## Protein levels in soybean radicles after germination in water, 5 mM or 50 mM calcium chloride

Soybean (Glycine max) seeds were germinated in darkness at 25 °C for three days on filter paper wetted with water, 5 mM CaCl2 or 50 mM CaCl2, and the emerging radicles were collected for protein profiling. Calcium is a signalling ion and cell-wall component that can promote germination at moderate concentrations. At high concentrations it imposes ionic and osmotic stress that can slow radicle protrusion.

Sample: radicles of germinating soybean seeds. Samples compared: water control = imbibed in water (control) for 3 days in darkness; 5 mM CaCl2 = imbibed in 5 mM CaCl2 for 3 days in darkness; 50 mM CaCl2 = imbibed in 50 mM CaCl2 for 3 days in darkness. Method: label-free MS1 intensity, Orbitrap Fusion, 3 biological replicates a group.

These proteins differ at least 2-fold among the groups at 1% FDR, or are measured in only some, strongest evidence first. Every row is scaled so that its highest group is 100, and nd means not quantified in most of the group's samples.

Stem 31 kDa glycoprotein (VSPB): water control = 100, 5 mM CaCl2 = 84, 50 mM CaCl2 = 6; Tubulin beta chain (LOC100797652): water control = 61, 5 mM CaCl2 = 100, 50 mM CaCl2 = 5; Beta-glucosidase (LOC100783037): water control = 100, 5 mM CaCl2 = 88, 50 mM CaCl2 = 7; Lipoxygenase (GLYMA_13G347800): water control = 100, 5 mM CaCl2 = 84, 50 mM CaCl2 = 7; FAS1 domain-containing protein (LOC100799605): water control = 41, 5 mM CaCl2 = 100, 50 mM CaCl2 = 3; Dehydrin (GLYMA_09G185500): water control = 7, 5 mM CaCl2 = 8, 50 mM CaCl2 = 100; Cupin type-1 domain-containing protein (LOC100813415): water control = 7, 5 mM CaCl2 = 14, 50 mM CaCl2 = 100; Stem 28 kDa glycoprotein (GLYMA_07G014500): water control = 100, 5 mM CaCl2 = 79, 50 mM CaCl2 = 9; 18 kDa seed maturation protein (GMPM1): water control = 11, 5 mM CaCl2 = 13, 50 mM CaCl2 = 100; Peroxidase (GLYMA_14G201700): water control = 78, 5 mM CaCl2 = 100, 50 mM CaCl2 = 11; Lipoxygenase (lox7): water control = 100, 5 mM CaCl2 = 75, 50 mM CaCl2 = 12.
Lipoxygenase (LOC100803358): water control = 100, 5 mM CaCl2 = 64, 50 mM CaCl2 = 12; 35 kDa seed maturation protein (pGmPM18): water control = 19, 5 mM CaCl2 = 13, 50 mM CaCl2 = 100; Bifunctional inhibitor/plant lipid transfer protein/seed storage helical domain-containing protein (GLYMA_13G288100): water control = 7, 5 mM CaCl2 = 10, 50 mM CaCl2 = 100; FAD/NAD(P)-binding domain-containing protein (LOC100817682): water control = 100, 5 mM CaCl2 = 96, 50 mM CaCl2 = 13; Maturation protein (MAT1): water control = 12, 5 mM CaCl2 = 18, 50 mM CaCl2 = 100; Knottins-like domain-containing protein (LOC100306228): water control = 13, 5 mM CaCl2 = 16, 50 mM CaCl2 = 100; Maturation protein (gGmpm9): water control = 29, 5 mM CaCl2 = 16, 50 mM CaCl2 = 100; Xyloglucan endotransglucosylase/hydrolase (LOC100779122): water control = 87, 5 mM CaCl2 = 100, 50 mM CaCl2 = 14; Isoflavone reductase (IFR1): water control = 100, 5 mM CaCl2 = 87, 50 mM CaCl2 = 14; Peroxidase (sEPa1): water control = 85, 5 mM CaCl2 = 100, 50 mM CaCl2 = 16; Beta-glucosidase (GLYMA_08G150400): water control = 100, 5 mM CaCl2 = 87, 50 mM CaCl2 = 17.
Developmentally-regulated plasma membrane polypeptide (LOC100499895): water control = 100, 5 mM CaCl2 = 70, 50 mM CaCl2 = 12; SMP domain-containing protein (LOC100809281): water control = 11, 5 mM CaCl2 = 23, 50 mM CaCl2 = 100; Beta-glucosidase (C6T8A2): water control = 100, 5 mM CaCl2 = 94, 50 mM CaCl2 = 13; Oleosin (GLYMA_05G004300): water control = 25, 5 mM CaCl2 = 18, 50 mM CaCl2 = 100; Aquaporin PIP1-6 (GLYMA_08G015300): water control = 82, 5 mM CaCl2 = 100, 50 mM CaCl2 = 19; Annexin (LOC100782110): water control = 75, 5 mM CaCl2 = 100, 50 mM CaCl2 = 22; Lipoxygenase (LOX9): water control = 100, 5 mM CaCl2 = 70, 50 mM CaCl2 = 15; Acid phosphatase (GLYMA_08G200000): water control = 89, 5 mM CaCl2 = 100, 50 mM CaCl2 = 20; SMP domain-containing protein (GLYMA_10G247500): water control = 29, 5 mM CaCl2 = 20, 50 mM CaCl2 = 100; Uncharacterized protein (LOC100785774): water control = 22, 5 mM CaCl2 = 15, 50 mM CaCl2 = 100; Formate dehydrogenase, mitochondrial (LOC100796009): water control = 96, 5 mM CaCl2 = 100, 50 mM CaCl2 = 20.
Glutamate decarboxylase (GAD): water control = 100, 5 mM CaCl2 = 89, 50 mM CaCl2 = 24; Peroxidase (GLYMA_05G103600): water control = 64, 5 mM CaCl2 = 100, 50 mM CaCl2 = 21; Protein SLE1 (SLE1): water control = 20, 5 mM CaCl2 = 24, 50 mM CaCl2 = 100; Endoplasmin homolog (LOC100819942): water control = 17, 5 mM CaCl2 = 100, 50 mM CaCl2 = 16; Cupin type-1 domain-containing protein (LOC100780895): water control = 18, 5 mM CaCl2 = 23, 50 mM CaCl2 = 100; O-methyltransferase SOMT-9 (SOMT-9): water control = 100, 5 mM CaCl2 = 58, 50 mM CaCl2 = 16; Gibberellin-regulated protein 32 (GASA32): water control = 18, 5 mM CaCl2 = 33, 50 mM CaCl2 = 100; Beta-galactosidase (LOC100804103): water control = 70, 5 mM CaCl2 = 100, 50 mM CaCl2 = 19; Dehydrin (C6SVM2): water control = 52, 5 mM CaCl2 = 22, 50 mM CaCl2 = 100; non-specific serine/threonine protein kinase (LOC100777096): water control = 100, 5 mM CaCl2 = 50, 50 mM CaCl2 = 18; Benzyl alcohol O-benzoyltransferase (LOC100797017): water control = 100, 5 mM CaCl2 = 95, 50 mM CaCl2 = 22.
Low-temperature-induced 65 kDa protein (LOC100801440): water control = 25, 5 mM CaCl2 = 25, 50 mM CaCl2 = 100; Acid beta-fructofuranosidase (LOC100799487): water control = 100, 5 mM CaCl2 = 89, 50 mM CaCl2 = 26; Tubulin beta chain (LOC100798849): water control = 58, 5 mM CaCl2 = 100, 50 mM CaCl2 = 21; Seed biotinylated protein 68 kDa isoform (C6K8D1): water control = 32, 5 mM CaCl2 = 29, 50 mM CaCl2 = 100; Oleosin (LOC100301903): water control = 26, 5 mM CaCl2 = 35, 50 mM CaCl2 = 100; Tubulin beta chain (GLYMA_14G219300): water control = 57, 5 mM CaCl2 = 100, 50 mM CaCl2 = 22; Methyltransferase (LOC102669038): water control = 80, 5 mM CaCl2 = 100, 50 mM CaCl2 = 21; Low-temperature-induced 65 kDa protein (PM39): water control = 29, 5 mM CaCl2 = 28, 50 mM CaCl2 = 100; CRAL-TRIO domain-containing protein (LOC100794623): water control = 100, 5 mM CaCl2 = 96, 50 mM CaCl2 = 29; Peroxidase (LOC100803503): water control = 82, 5 mM CaCl2 = 100, 50 mM CaCl2 = 23; Tubulin beta chain (LOC100788253): water control = 44, 5 mM CaCl2 = 100, 50 mM CaCl2 = 24.
Flavonoid 3'-monooxygenase (LOC100791502): water control = 80, 5 mM CaCl2 = 100, 50 mM CaCl2 = 24; Seed maturation protein PM25 (GLYMA_20G147600): water control = 28, 5 mM CaCl2 = 27, 50 mM CaCl2 = 100; Peptidase metallopeptidase domain-containing protein (LOC100782377): water control = 46, 5 mM CaCl2 = 100, 50 mM CaCl2 = 23; alanine--glyoxylate transaminase (LOC100170738): water control = 98, 5 mM CaCl2 = 100, 50 mM CaCl2 = 27; Lipoxygenase (LOXB1): water control = 99, 5 mM CaCl2 = 100, 50 mM CaCl2 = 37; Late embryogenesis abundant protein ECP63-like domain-containing protein (LOC100786618): water control = 39, 5 mM CaCl2 = 29, 50 mM CaCl2 = 100; Uncharacterized protein (PIP1-10): water control = 89, 5 mM CaCl2 = 100, 50 mM CaCl2 = 34; Carboxypeptidase (C6TKX4): water control = 100, 5 mM CaCl2 = 78, 50 mM CaCl2 = 33; Endoglucanase (LOC100793289): water control = 81, 5 mM CaCl2 = 100, 50 mM CaCl2 = 32; Betaine aldehyde dehydrogenase (BADH1): water control = 100, 5 mM CaCl2 = 81, 50 mM CaCl2 = 42; Seed maturation protein PM22 (PM22): water control = 41, 5 mM CaCl2 = 34, 50 mM CaCl2 = 100.
RmlD-like substrate binding domain-containing protein (LOC100781643): water control = 92, 5 mM CaCl2 = 100, 50 mM CaCl2 = 37; Late embryongenesis abundant protein (MP2): water control = 52, 5 mM CaCl2 = 36, 50 mM CaCl2 = 100; NADPH-protochlorophyllide oxidoreductase (LOC100785637): water control = 83, 5 mM CaCl2 = 100, 50 mM CaCl2 = 39; aminocyclopropanecarboxylate oxidase (LOC100793294): water control = 37, 5 mM CaCl2 = 42, 50 mM CaCl2 = 100; Methionine gamma lyase 1 (LOC100808736): water control = 94, 5 mM CaCl2 = 100, 50 mM CaCl2 = 37; Peroxidase (LOC100819937): water control = 100, 5 mM CaCl2 = 96, 50 mM CaCl2 = 43; Subtilisin-like protease (LOC100817537): water control = 93, 5 mM CaCl2 = 100, 50 mM CaCl2 = 44; Beta-glucosidase (LOC100813194): water control = 100, 5 mM CaCl2 = 99, 50 mM CaCl2 = 46; Ferredoxin (LOC100500583): water control = 40, 5 mM CaCl2 = 41, 50 mM CaCl2 = 100; Purple acid phosphatase (G0T440): water control = 100, 5 mM CaCl2 = 97, 50 mM CaCl2 = 47; non-specific serine/threonine protein kinase (LOC100804524): water control = 100, 5 mM CaCl2 = 91, 50 mM CaCl2 = 40.
DUF3700 domain-containing protein (LOC100798222): water control = 52, 5 mM CaCl2 = 40, 50 mM CaCl2 = 100; NAD-dependent epimerase/dehydratase domain-containing protein (GLYMA_18G091500): water control = 72, 5 mM CaCl2 = 100, 50 mM CaCl2 = 41; Glutamine synthetase (LOC548082): water control = 100, 5 mM CaCl2 = 90, 50 mM CaCl2 = 44; Peptidase A1 domain-containing protein (LOC100819698): water control = 93, 5 mM CaCl2 = 100, 50 mM CaCl2 = 44; Phosphatidylethanolamine-binding protein (LOC100798067): water control = 47, 5 mM CaCl2 = 58, 50 mM CaCl2 = 100; 14-3-3 protein SGF14b (GLYMA_04G092600): water control = 89, 5 mM CaCl2 = 100, 50 mM CaCl2 = 50.

In the 50 mM radicles, seed maturation proteins, dehydrins, oleosins and other late-embryogenesis proteins reach their highest levels, while vegetative storage glycoproteins, lipoxygenases and beta-glucosidases are lower. This pattern fits slower germination under high calcium, with tissue that is less far along and still holds seed reserves. Part of this difference may therefore reflect developmental stage rather than a direct calcium response. Cell-expansion proteins such as tubulin, peroxidases, aquaporin and a xyloglucan endotransglucosylase peak at 5 mM.